# Human endothelial cells from eight vascular sources, untreated or stimulated with interferon-gamma (1 to 196 of 1177)

Primary endothelial cells from human aorta, brain, heart, kidney, liver and lung were grown in culture alongside two common models: umbilical vein endothelial cells (HUVEC) and blood outgrowth endothelial cells (BOEC), which are expanded from circulating progenitors in peripheral blood. Each source was either left untreated or stimulated with interferon-gamma, a cytokine that signals through JAK kinases and STAT1 to switch on interferon-stimulated genes, including those for antigen processing and presentation. Whole-cell lysates were compared by label-free proteomics. In these and other endothelial proteomes the adaptor TSAd (SH2D2A) was not detected. This contradicts the proposed role of TSAd in linking VEGFR2 to junction opening in VEGF-induced vascular permeability.

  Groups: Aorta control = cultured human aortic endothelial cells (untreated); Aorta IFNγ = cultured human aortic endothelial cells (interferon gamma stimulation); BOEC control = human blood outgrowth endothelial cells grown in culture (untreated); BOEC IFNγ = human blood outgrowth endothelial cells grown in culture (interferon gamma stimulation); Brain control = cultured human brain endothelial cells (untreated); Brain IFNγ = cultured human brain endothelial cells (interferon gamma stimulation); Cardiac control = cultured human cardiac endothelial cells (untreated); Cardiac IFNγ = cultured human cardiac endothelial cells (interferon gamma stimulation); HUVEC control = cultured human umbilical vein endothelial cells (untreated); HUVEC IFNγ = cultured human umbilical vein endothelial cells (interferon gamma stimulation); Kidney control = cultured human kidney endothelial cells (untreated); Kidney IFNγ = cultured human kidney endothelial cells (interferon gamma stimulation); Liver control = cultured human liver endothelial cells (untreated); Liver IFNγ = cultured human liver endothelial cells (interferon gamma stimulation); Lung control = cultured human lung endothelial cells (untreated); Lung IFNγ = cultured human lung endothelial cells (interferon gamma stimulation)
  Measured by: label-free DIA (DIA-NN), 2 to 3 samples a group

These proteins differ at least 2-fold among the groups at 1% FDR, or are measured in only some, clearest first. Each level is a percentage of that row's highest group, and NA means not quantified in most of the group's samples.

Gene	Accession	Protein	Aorta control	Aorta IFNγ	BOEC control	BOEC IFNγ	Brain control	Brain IFNγ	Cardiac control	Cardiac IFNγ	HUVEC control	HUVEC IFNγ	Kidney control	Kidney IFNγ	Liver control	Liver IFNγ	Lung control	Lung IFNγ
GBP4	Q96PP9	Guanylate-binding protein 4	1	62	2	100	<1	66	1	68	2	84	2	80	2	86	1	69
GBP1	P32455	Guanylate-binding protein 1	2	68	3	100	2	70	2	71	2	75	2	72	2	78	2	69
GBP2	P32456	Guanylate-binding protein 2	4	65	9	90	5	66	5	68	7	72	7	76	7	70	9	100
BST2	Q10589	Bone marrow stromal antigen 2	4	61	<1	18	9	76	1	29	16	100	4	45	3	69	2	36
IDO1	P14902	Indoleamine 2,3-dioxygenase 1	2	44	NA	92	NA	84	8	44	6	100	<1	98	<1	72	<1	90
WARS1	P23381	Tryptophan--tRNA ligase, cytoplasmic	7	81	22	94	6	89	12	100	7	81	6	87	13	96	7	81
CXCL9	Q07325	C-X-C motif chemokine 9	<1	16	NA	100	NA	24	NA	22	NA	69	NA	24	NA	14	<1	39
GBP7/GBP4	Q8N8V2	Guanylate-binding protein 7	2	62	3	100	NA	57	3	54	3	66	NA	79	4	63	NA	67
TAP1	Q03518	Antigen peptide transporter 1	6	83	14	100	7	84	10	89	5	90	9	96	13	93	11	90
GBP6/GBP4	Q6ZN66	Guanylate-binding protein 6	NA	27	3	100	NA	37	NA	38	NA	40	1	46	1	58	NA	30
SAMD9L	Q8IVG5	Sterile alpha motif domain-containing protein 9-like	7	67	19	100	8	73	14	85	11	69	12	82	12	69	16	99
CTSS	P25774	Cathepsin S	3	65	8	100	2	54	3	68	5	80	3	61	3	47	3	67
SP110	Q9HB58	Sp110 nuclear body protein	10	85	12	100	10	74	11	66	11	71	14	89	9	73	12	94
CXCL10	P02778	C-X-C motif chemokine 10	<1	11	NA	100	NA	14	NA	20	<1	39	NA	22	NA	17	NA	25
TAP2	Q03519	Antigen peptide transporter 2	10	98	19	100	9	81	15	100	8	98	13	86	17	94	14	87
STAT2	P52630	Signal transducer and activator of transcription 2	17	100	19	91	15	88	17	92	17	91	18	95	17	82	19	96
IFIT3	O14879	Interferon-induced protein with tetratricopeptide repeats 3	2	100	3	93	8	59	2	93	3	80	2	82	2	93	4	80
IFIH1	Q9BYX4	Interferon-induced helicase C domain-containing protein 1	7	84	7	61	6	54	9	73	9	100	8	71	5	60	4	50
TRAFD1	O14545	TRAF-type zinc finger domain-containing protein 1	18	86	17	91	18	81	14	56	20	100	18	84	19	74	21	88
TNFSF10	P50591	Tumor necrosis factor ligand superfamily member 10	12	65	10	61	8	52	11	58	16	100	7	54	13	62	2	54
PSMB10	P40306	Proteasome subunit beta type-10	8	71	7	72	9	100	10	94	9	79	15	91	18	89	8	79
APOL3	O95236	Apolipoprotein L3	5	70	4	79	7	97	4	48	7	100	9	63	9	92	4	62
HLA-B	P01889	HLA class I histocompatibility antigen, B alpha chain	7	75	16	100	4	39	13	71	6	72	12	86	15	69	13	77
CDKN2A	P42771	Cyclin-dependent kinase inhibitor 2A	21	22	92	100	17	19	59	52	<1	<1	27	26	63	63	34	34
ISG20	Q96AZ6	Interferon-stimulated gene 20 kDa protein	7	86	6	60	16	100	8	70	6	48	9	81	2	83	13	83
STAT1	P42224	Signal transducer and activator of transcription 1-alpha/beta	16	85	13	73	11	78	16	88	15	100	11	73	25	95	9	71
APOL2	Q9BQE5	Apolipoprotein L2	9	85	12	72	8	87	10	85	7	86	9	84	15	100	12	74
PARP14	Q460N5	Protein mono-ADP-ribosyltransferase PARP14	14	91	13	95	12	90	13	100	12	83	16	87	16	84	15	80
TNFRSF10D	Q9UBN6	Tumor necrosis factor receptor superfamily member 10D	68	5	100	8	52	5	49	5	50	3	32	3	74	7	63	8
DDX60	Q8IY21	Probable ATP-dependent RNA helicase DDX60	21	100	22	89	19	87	14	93	26	97	22	95	29	88	18	85
TAPBP	O15533	Tapasin	13	69	26	90	14	75	15	74	9	67	20	77	20	100	17	78
JAK2	O60674	Tyrosine-protein kinase JAK2	19	86	16	62	17	71	17	73	17	100	15	66	13	75	17	68
IFI30	P13284	Gamma-interferon-inducible lysosomal thiol reductase	<1	85	NA	80	NA	71	NA	69	5	80	NA	89	3	100	NA	68
CEACAM1	P13688	Cell adhesion molecule CEACAM1	2	13	7	31	3	21	6	22	4	15	3	20	45	100	5	19
TYMP	P19971	Thymidine phosphorylase	6	86	11	56	3	34	7	57	6	38	4	45	20	100	5	45
PSMB9	P28065	Proteasome subunit beta type-9	4	71	5	60	5	99	15	100	7	95	13	78	12	99	6	79
PDCD1LG2	Q9BQ51	Programmed cell death 1 ligand 2	15	63	24	100	15	80	16	85	4	28	11	63	15	78	14	68
RHOBTB3	O94955	Rho-related BTB domain-containing protein 3	14	43	30	100	13	49	26	97	14	19	7	49	13	42	17	38
CXCL11	O14625	C-X-C motif chemokine 11	<1	29	2	100	12	34	20	31	NA	38	NA	27	8	31	6	52
OAS2	P29728	2'-5'-oligoadenylate synthase 2	2	80	8	54	<1	51	18	100	2	55	4	62	9	64	9	75
NUB1	Q9Y5A7	NEDD8 ultimate buster 1	26	99	25	80	26	96	28	96	36	100	23	92	25	97	22	82
IFI35	P80217	Interferon-induced 35 kDa protein	17	94	12	72	11	86	11	73	15	81	16	100	17	77	12	94
DPYD	Q12882	Dihydropyrimidine dehydrogenase [NADP(+)]	23	100	9	44	25	91	12	57	9	61	14	52	8	51	16	60
DTX3L	Q8TDB6	E3 ubiquitin-protein ligase DTX3L	21	93	13	82	14	81	13	83	16	84	20	87	27	71	20	100
UBE2L6	O14933	Ubiquitin/ISG15-conjugating enzyme E2 L6	15	84	10	47	11	83	12	61	16	65	17	100	16	68	18	92
SAMHD1	Q9Y3Z3	Deoxynucleoside triphosphate triphosphohydrolase SAMHD1	17	88	13	64	21	76	19	82	24	100	23	72	14	86	19	70
B2M	P61769	Beta-2-microglobulin	18	96	30	97	17	80	26	91	17	90	20	91	31	100	19	80
BTN3A2	P78410	Butyrophilin subfamily 3 member A2	6	86	NA	61	NA	100	NA	87	NA	98	NA	99	NA	75	11	98
LAP3	P28838	Cytosol aminopeptidase	18	88	22	85	16	81	30	100	22	95	17	80	22	84	18	83
IL15RA	Q13261	Interleukin-15 receptor subunit alpha	10	88	12	88	13	75	11	56	19	100	15	79	18	77	NA	79
HLA-F	P30511	HLA class I histocompatibility antigen, alpha chain F	NA	83	NA	62	NA	65	1	81	NA	100	NA	67	4	87	NA	66
OAS3	Q9Y6K5	2'-5'-oligoadenylate synthase 3	20	100	13	56	6	39	20	76	11	51	16	75	25	65	13	67
MX1	P20591	Interferon-induced GTP-binding protein Mx1	2	81	17	81	3	45	12	80	4	67	3	90	7	100	5	67
HLA-C	P10321	HLA class I histocompatibility antigen, C alpha chain	5	37	9	73	6	55	9	52	5	42	11	42	24	100	9	55
PARP9	Q8IXQ6	Protein mono-ADP-ribosyltransferase PARP9	20	93	15	95	11	81	12	91	13	79	17	87	26	71	22	100
CD274	Q9NZQ7	Programmed cell death 1 ligand 1	9	53	32	100	14	64	13	64	6	39	10	47	6	57	7	67
NMI	Q13287	N-myc-interactor	20	100	13	60	15	99	17	97	18	93	19	89	17	91	16	94
PLA1A	Q53H76	Phospholipase A1 member A	9	53	18	28	6	48	15	20	NA	91	8	44	19	100	7	40
IFI44	Q8TCB0	Interferon-induced protein 44	6	100	NA	32	4	46	5	33	5	51	9	68	NA	32	3	40
TNFAIP2	Q03169	Tumor necrosis factor alpha-induced protein 2	11	64	29	100	14	76	12	49	18	89	13	73	18	71	18	70
FHIT	P49789	Bis(5'-adenosyl)-triphosphatase	19	20	25	20	3	NA	52	50	100	94	35	35	19	17	10	14
IRF9	Q00978	Interferon regulatory factor 9	23	100	18	77	20	85	17	75	19	98	20	84	20	80	24	96
PLSCR1	O15162	Phospholipid scramblase 1	10	56	33	77	21	65	38	92	38	84	21	65	56	100	18	73
LGALS9	O00182	Galectin-9	11	84	7	46	13	78	11	65	16	97	22	100	16	78	15	86
MATN2	O00339	Matrilin-2	7	8	19	21	6	7	5	4	69	100	6	4	11	11	4	5
XAF1	Q6GPH4	XIAP-associated factor 1	5	79	NA	65	NA	62	NA	79	10	100	9	73	NA	51	NA	74
GNA14	O95837	Guanine nucleotide-binding protein subunit alpha-14	13	24	5	10	11	9	26	50	9	14	12	13	89	100	16	31
CLIC2	O15247	Chloride intracellular channel protein 2	8	52	17	66	NA	26	9	49	24	100	10	51	10	49	6	33
RNF213	Q63HN8	E3 ubiquitin-protein ligase RNF213	16	97	16	79	16	88	17	95	18	81	18	90	21	74	23	100
MAPK6	Q16659	Mitogen-activated protein kinase 6	83	<1	<1	NA	NA	NA	NA	NA	NA	100	<1	7	NA	NA	NA	NA
FBXO6	Q9NRD1	F-box only protein 6	11	83	22	77	NA	70	NA	72	16	96	12	100	NA	87	22	89
ASAH1	Q13510	Acid ceramidase	23	23	95	100	10	11	50	54	28	30	30	26	81	73	23	23
CFH	P08603	Complement factor H	29	100	30	95	9	36	13	74	17	92	8	50	18	31	9	53
TSPAN15	O95858	Tetraspanin-15	14	11	100	99	10	6	51	50	35	30	16	14	32	20	13	9
BACH1	O14867	Transcription regulator protein BACH1	17	53	27	100	12	43	18	47	23	66	7	33	30	62	14	58
CMPK2	Q5EBM0	UMP-CMP kinase 2, mitochondrial	NA	64	17	75	NA	28	NA	38	7	100	NA	60	NA	59	5	68
EDN1	P05305	Endothelin-1	19	22	100	93	8	13	34	31	16	18	3	8	32	21	14	13
VRK2	Q86Y07	Serine/threonine-protein kinase VRK2	19	59	27	100	23	57	15	48	20	49	23	67	23	54	24	59
IFIT2	P09913	Interferon-induced protein with tetratricopeptide repeats 2	7	89	19	79	NA	50	13	100	7	100	NA	42	NA	100	4	64
HELZ2	Q9BYK8	3'-5' exoribonuclease HELZ2	21	100	26	95	18	77	19	75	19	66	20	89	19	89	22	94
GASK1B	Q6UWH4	Golgi-associated kinase 1B	48	9	86	37	53	20	62	27	100	35	74	22	45	10	68	22
ADGRF5	Q8IZF2	Adhesion G protein-coupled receptor F5	2	13	100	49	13	8	69	40	4	3	23	13	39	27	39	24
PCDH7	O60245	Protocadherin-7	18	100	8	61	15	86	7	45	32	86	7	74	8	25	7	65
CAMK1D	Q8IU85	Calcium/calmodulin-dependent protein kinase type 1D	7	54	10	63	NA	32	6	73	12	100	NA	24	6	46	5	39
TNFRSF10B	O14763	Tumor necrosis factor receptor superfamily member 10B	80	25	100	49	73	25	69	21	65	14	69	25	80	22	84	28
SERPINE2	P07093	Glia-derived nexin	12	13	95	100	7	7	31	30	10	9	9	6	23	16	10	12
OAS1	P00973	2'-5'-oligoadenylate synthase 1	2	39	5	29	11	100	9	62	15	73	8	50	15	64	6	52
IFIT5	Q13325	Interferon-induced protein with tetratricopeptide repeats 5	25	93	19	69	14	69	25	88	30	100	20	86	26	86	22	81
NTN4	Q9HB63	Netrin-4	15	16	100	84	11	12	42	44	9	13	11	15	41	35	10	15
FERMT3	Q86UX7	Fermitin family homolog 3	56	51	5	5	66	60	50	44	44	37	100	93	35	31	58	57
HAPLN3	Q96S86	Hyaluronan and proteoglycan link protein 3	5	45	14	73	5	30	6	30	17	100	3	26	13	41	3	23
CASP10	Q92851	Caspase-10	15	53	25	59	16	55	37	100	28	76	16	50	21	53	17	42
CSF1	P09603	Macrophage colony-stimulating factor 1	29	64	21	79	13	64	21	77	18	80	23	58	25	100	17	56
GOLM1	Q8NBJ4	Golgi membrane protein 1	41	100	27	85	45	97	33	71	36	90	35	92	33	73	40	87
NLRC5	Q86WI3	Protein NLRC5	11	90	NA	85	NA	100	NA	87	NA	96	NA	97	NA	65	NA	85
HLA-E	P13747	HLA class I histocompatibility antigen, alpha chain E	26	90	30	99	28	84	27	71	28	100	26	77	30	82	27	80
ITGA11	Q9UKX5	Integrin alpha-11	13	NA	80	85	11	7	33	26	9	NA	17	11	100	66	11	8
RBP1	P09455	Retinol-binding protein 1	11	12	6	13	4	4	9	7	83	85	3	4	100	94	3	4
HLA-A	P04439	HLA class I histocompatibility antigen, A alpha chain	30	86	41	94	22	81	28	65	22	69	32	99	36	100	30	79
RIPK2	O43353	Receptor-interacting serine/threonine-protein kinase 2	26	80	31	100	25	91	28	92	21	73	26	86	35	92	24	93
IL33	O95760	Interleukin-33	30	70	NA	NA	8	16	7	20	37	100	6	15	13	26	2	4
GPC1	P35052	Glypican-1	37	29	23	18	30	27	56	40	7	6	23	15	100	87	29	20
BTN3A3	O00478	Butyrophilin subfamily 3 member A3	12	70	18	68	15	72	25	95	22	100	11	64	31	72	21	72
CASP1	P29466	Caspase-1	14	60	13	59	10	64	9	46	12	53	21	100	19	56	19	86
CTSO	P43234	Cathepsin O	30	51	24	59	20	51	28	72	59	100	31	74	32	65	19	58
ALDH1A3	P47895	Retinaldehyde dehydrogenase 3	100	92	63	42	19	14	42	42	7	5	37	28	81	70	48	42
RNF114	Q9Y508	E3 ubiquitin-protein ligase RNF114	36	82	38	100	37	86	31	56	26	74	34	78	43	88	34	74
CTHRC1	Q96CG8	Collagen triple helix repeat-containing protein 1	6	5	86	100	5	5	49	48	5	4	9	11	29	34	7	7
BACE2	Q9Y5Z0	Beta-secretase 2	24	19	100	83	21	14	28	33	20	18	22	20	38	30	20	16
VCAN	P13611	Versican core protein	8	7	72	100	2	2	16	15	3	3	6	5	10	12	7	7
SLC15A3	Q8IY34	Solute carrier family 15 member 3	6	61	NA	50	NA	69	NA	64	NA	55	NA	100	NA	86	NA	65
ANGPTL4	Q9BY76	Angiopoietin-related protein 4	15	24	100	96	13	18	23	23	5	12	9	14	37	48	14	33
ALPK1	Q96QP1	Alpha-protein kinase 1	NA	92	NA	69	NA	70	NA	94	11	96	28	100	NA	50	11	84
OPTN	Q96CV9	Optineurin	27	82	36	100	22	69	36	75	19	54	25	70	42	98	32	74
HLA-DMB	P28068	HLA class II histocompatibility antigen, DM beta chain	33	66	NA	71	NA	68	10	47	NA	100	NA	77	NA	92	NA	70
ADGRG1	Q9Y653	Adhesion G-protein coupled receptor G1	78	35	45	22	100	43	49	20	48	20	77	37	26	11	88	37
SLC12A7	Q9Y666	Solute carrier family 12 member 7	39	86	52	100	37	81	38	95	49	94	41	90	39	87	46	91
PROCR	Q9UNN8	Endothelial protein C receptor	44	71	22	41	36	66	21	53	47	100	32	68	22	46	22	45
LBH	Q53QV2	Protein LBH	3	5	52	100	7	9	24	29	18	30	20	14	32	35	18	20
SLC6A6	P31641	Sodium- and chloride-dependent taurine transporter	34	100	23	64	35	85	24	64	22	56	27	92	20	66	29	74
TMOD1	P28289	Tropomodulin-1	14	4	48	45	14	14	NA	NA	74	75	27	31	100	96	23	27
NEDD9	Q14511	Enhancer of filamentation 1	17	20	100	67	21	22	37	39	19	19	26	31	27	31	29	42
ACSL5	Q9ULC5	Long-chain-fatty-acid--CoA ligase 5	10	58	39	100	8	47	20	64	12	53	12	57	43	94	22	77
COL6A3	P12111	Collagen alpha-3(VI) chain	5	6	3	4	5	5	6	7	2	3	4	5	87	100	5	6
ICAM1	P05362	Intercellular adhesion molecule 1	5	21	59	100	5	17	14	36	3	16	4	18	18	38	9	22
CD38	P28907	ADP-ribosyl cyclase/cyclic ADP-ribose hydrolase 1	NA	8	NA	NA	NA	10	NA	NA	NA	10	NA	6	25	100	NA	3
FABP4	P15090	Fatty acid-binding protein, adipocyte	15	13	83	39	8	4	36	41	16	14	9	4	98	100	8	6
RBCK1	Q9BYM8	RanBP-type and C3HC4-type zinc finger-containing protein 1	40	93	41	88	37	87	41	94	46	100	39	87	45	86	47	99
ALDH1L1/ALDH1L2	O75891	Cytosolic 10-formyltetrahydrofolate dehydrogenase	23	16	22	23	27	27	31	32	10	4	15	13	100	80	34	35
FADS2	O95864	Acyl-CoA 6-desaturase	29	10	26	8	100	46	47	23	69	18	84	37	55	22	48	21
GIMAP5	Q96F15	GTPase IMAP family member 5	3	7	27	43	5	10	18	32	9	18	2	6	74	100	14	30
GPR143	P51810	G-protein coupled receptor 143	7	7	NA	NA	100	82	20	20	40	45	63	50	39	20	69	61
PLXNA2	O75051	Plexin-A2	53	34	100	66	49	31	60	51	34	18	51	37	36	27	53	40
TRIM21	P19474	E3 ubiquitin-protein ligase TRIM21	26	80	32	76	31	100	34	87	25	81	29	80	28	77	31	86
BMP4	P12644	Bone morphogenetic protein 4	12	14	64	100	7	8	27	37	26	28	6	6	14	6	4	8
DACH1	Q9UI36	Dachshund homolog 1	76	6	45	NA	21	NA	27	13	100	24	38	NA	NA	NA	29	NA
SULF2	Q8IWU5	Extracellular sulfatase Sulf-2	14	12	98	87	15	17	100	91	16	18	15	14	44	30	20	24
MEST	Q5EB52	Mesoderm-specific transcript homolog protein	8	10	100	97	20	18	65	64	21	21	7	10	29	26	NA	NA
FGFR1	P11362	Fibroblast growth factor receptor 1	82	37	61	19	93	40	71	33	99	34	100	48	69	30	88	32
COL8A1	P27658	Collagen alpha-1(VIII) chain	5	14	81	100	14	30	26	52	12	28	4	8	68	89	5	10
HLA-H/HLA-A	P01893	Putative HLA class I histocompatibility antigen, alpha chain H	19	59	18	50	16	52	35	85	19	82	27	100	20	50	28	72
ISG15	P05161	Ubiquitin-like protein ISG15	20	79	35	100	23	67	30	87	25	95	27	80	21	81	24	71
IGFBP7	Q16270	Insulin-like growth factor-binding protein 7	28	26	87	100	21	17	29	21	12	12	23	22	52	38	24	19
LRATD2	Q96KN1	Protein LRATD2	17	11	100	96	25	16	54	50	68	51	23	12	53	38	16	11
HSPA2	P54652	Heat shock-related 70 kDa protein 2	21	17	43	29	21	14	64	41	100	75	30	21	30	21	13	10
PSMB8	P28062	Proteasome subunit beta type-8	33	84	32	62	32	100	43	90	42	87	44	82	46	76	34	79
FRY	Q5TBA9	Protein furry homolog	79	54	13	15	52	36	90	65	100	73	61	37	38	24	51	33
SLC35F2	Q8IXU6	Solute carrier family 35 member F2	84	36	81	15	84	33	70	22	72	26	100	54	35	20	80	49
USP18	Q9UMW8	Ubl carboxyl-terminal hydrolase 18	12	84	8	76	16	76	26	96	15	47	20	100	12	30	12	62
PSME2	Q9UL46	Proteasome activator complex subunit 2	22	63	23	41	21	67	29	60	33	73	22	43	22	100	22	44
PARP10	Q53GL7	Protein mono-ADP-ribosyltransferase PARP10	22	87	23	59	22	68	36	100	29	83	23	79	29	95	23	85
CYTH1	Q15438	Cytohesin-1	23	46	59	100	22	40	49	84	22	37	29	45	27	45	39	62
AK4	P27144	Adenylate kinase 4, mitochondrial	10	18	92	100	11	21	38	38	17	21	17	23	61	57	23	28
TP53I11	O14683	Tumor protein p53-inducible protein 11	20	13	45	38	25	22	100	76	24	20	36	31	44	37	63	56
TFPI2	P48307	Tissue factor pathway inhibitor 2	45	44	55	49	11	14	100	71	41	42	45	39	50	44	45	51
MET	P08581	Hepatocyte growth factor receptor	36	71	27	73	50	100	24	59	54	92	32	76	35	55	35	79
PDGFB	P01127	Platelet-derived growth factor subunit B	13	11	100	87	8	8	45	60	14	19	5	4	43	37	18	14
KBTBD11	O94819	Kelch repeat and BTB domain-containing protein 11	12	12	10	7	11	17	8	NA	15	9	14	7	100	89	10	11
VPS9D1	Q9Y2B5	VPS9 domain-containing protein 1	31	100	31	82	32	77	29	76	27	82	31	86	34	72	29	98
SH3BP2	P78314	SH3 domain-binding protein 2	49	90	28	68	47	95	18	59	26	67	38	89	36	56	53	100
MLKL	Q8NB16	Mixed lineage kinase domain-like protein	31	74	25	51	53	94	27	54	28	66	49	100	31	73	51	87
XRN1	Q8IZH2	5'-3' exoribonuclease 1	56	100	44	83	46	79	48	89	47	85	43	84	50	89	47	86
PLSCR4	Q9NRQ2	Phospholipid scramblase 4	28	30	36	31	13	19	26	32	23	24	15	20	100	77	10	21
PLAU	P00749	Urokinase-type plasminogen activator	29	12	100	64	50	29	54	26	9	7	49	30	34	14	87	56
CEP78	Q5JTW2	Centrosomal protein of 78 kDa	74	66	16	18	100	67	37	43	65	53	57	56	45	35	66	60
TLE4	Q04727	Transducin-like enhancer protein 4	53	100	17	38	32	73	48	70	56	91	32	63	25	41	43	51
MCTP1	Q6DN14	Multiple C2 and transmembrane domain-containing protein 1	9	10	74	100	11	15	21	20	23	14	10	17	NA	22	9	16
PALLD	Q8WX93	Palladin	27	21	100	84	41	32	7	5	51	41	41	33	70	58	75	70
CFB	P00751	Complement factor B	7	58	NA	54	NA	33	NA	81	NA	80	36	55	16	100	NA	47
TNFSF4	P23510	Tumor necrosis factor ligand superfamily member 4	43	36	7	6	38	49	66	49	21	16	46	34	85	100	31	23
NYNRIN	Q9P2P1	Protein NYNRIN	42	19	84	45	58	31	44	27	100	66	38	24	NA	NA	50	40
TRPV2	Q9Y5S1	Transient receptor potential cation channel subfamily V member 2	29	32	7	10	12	11	72	85	6	7	12	15	54	52	83	100
ZNF740	Q8NDX6	Zinc finger protein 740	28	38	13	16	30	25	47	44	100	86	26	48	33	38	15	22
CALCRL	Q16602	Calcitonin gene-related peptide type 1 receptor	50	82	20	35	40	53	41	66	63	100	47	61	49	51	47	54
PARP12	Q9H0J9	Protein mono-ADP-ribosyltransferase PARP12	53	91	43	100	50	79	41	88	58	97	50	85	54	87	47	90
MAP7D3	Q8IWC1	MAP7 domain-containing protein 3	63	59	83	100	56	49	50	32	32	26	57	48	63	70	57	51
PDE3A	Q14432	cGMP-inhibited 3',5'-cyclic phosphodiesterase 3A	87	82	17	11	47	38	45	35	100	73	42	32	33	29	39	30
LRCH2	Q5VUJ6	Leucine-rich repeat and calponin homology domain-containing protein 2	26	76	30	86	35	88	38	39	28	79	34	94	32	73	33	100
SP140L	Q9H930	Nuclear body protein SP140-like protein	25	100	21	80	24	77	22	80	22	73	23	77	30	59	22	85
SMCHD1	A6NHR9	Structural maintenance of chromosomes flexible hinge domain-containing protein 1	54	92	27	41	63	100	43	73	64	98	49	82	33	68	51	80
LRRC32	Q14392	Transforming growth factor beta activator LRRC32	7	15	47	100	28	48	36	42	28	53	44	73	37	50	29	53
PLVAP	Q9BX97	Plasmalemma vesicle-associated protein	7	31	7	22	17	28	15	29	37	100	5	13	10	22	7	17
GMFG	O60234	Glia maturation factor gamma	9	8	55	61	12	13	63	61	26	27	9	10	87	100	13	13
TAPBPL	Q9BX59	Tapasin-related protein	30	92	37	80	31	100	34	93	30	96	27	84	38	93	23	79
TBXAS1	P24557	Thromboxane-A synthase	14	13	32	58	9	10	73	100	15	7	4	6	7	15	16	13
EMILIN1	Q9Y6C2	EMILIN-1	31	35	23	26	8	7	15	11	100	88	37	NA	63	82	25	21
GRAMD1A	Q96CP6	Protein Aster-A	36	81	50	90	37	78	39	76	36	85	31	81	40	87	45	100
SP100	P23497	Nuclear autoantigen Sp-100	40	95	41	100	40	94	38	76	31	74	40	83	42	82	43	88
TMOD2	Q9NZR1	Tropomodulin-2	16	19	61	70	12	13	45	56	34	32	22	17	90	100	21	16
CMTR1	Q8N1G2	Cap-specific mRNA (nucleoside-2'-O-)-methyltransferase 1	53	82	36	56	55	84	40	70	64	100	50	77	41	73	50	74
SEMA4C	Q9C0C4	Semaphorin-4C	60	40	49	21	53	30	70	50	100	57	43	28	63	54	63	34
SYNE2	Q8WXH0	Nesprin-2	39	78	21	54	42	72	22	57	52	100	26	57	24	55	29	56
FBN2	P35556	Fibrillin-2	17	21	10	7	100	95	22	21	10	7	99	79	46	44	25	26
FOSL1	P15407	Fos-related antigen 1	85	45	27	16	100	58	42	16	51	15	55	30	30	17	67	28
KRT18	P05783	Keratin, type I cytoskeletal 18	39	40	70	56	53	51	54	55	11	13	9	7	72	100	22	19
OCLN	Q16625	Occludin	45	12	60	52	18	14	100	37	76	22	32	31	17	NA	26	11

The most variable proteins are classic interferon-gamma targets: guanylate-binding proteins, IDO1 and WARS1 of tryptophan handling, the chemokines CXCL9 and CXCL10, the antigen-presentation machinery (TAP1, TAP2, tapasin, PSMB10, HLA-B) and STAT1. All of them rise after stimulation in every endothelial source. CDKN2A (p16) varies with origin rather than treatment: it is near the detection floor in HUVEC and highest in BOEC. Cells of each organ origin were expanded in culture, so their proteomes may have drifted from those of endothelium in the body.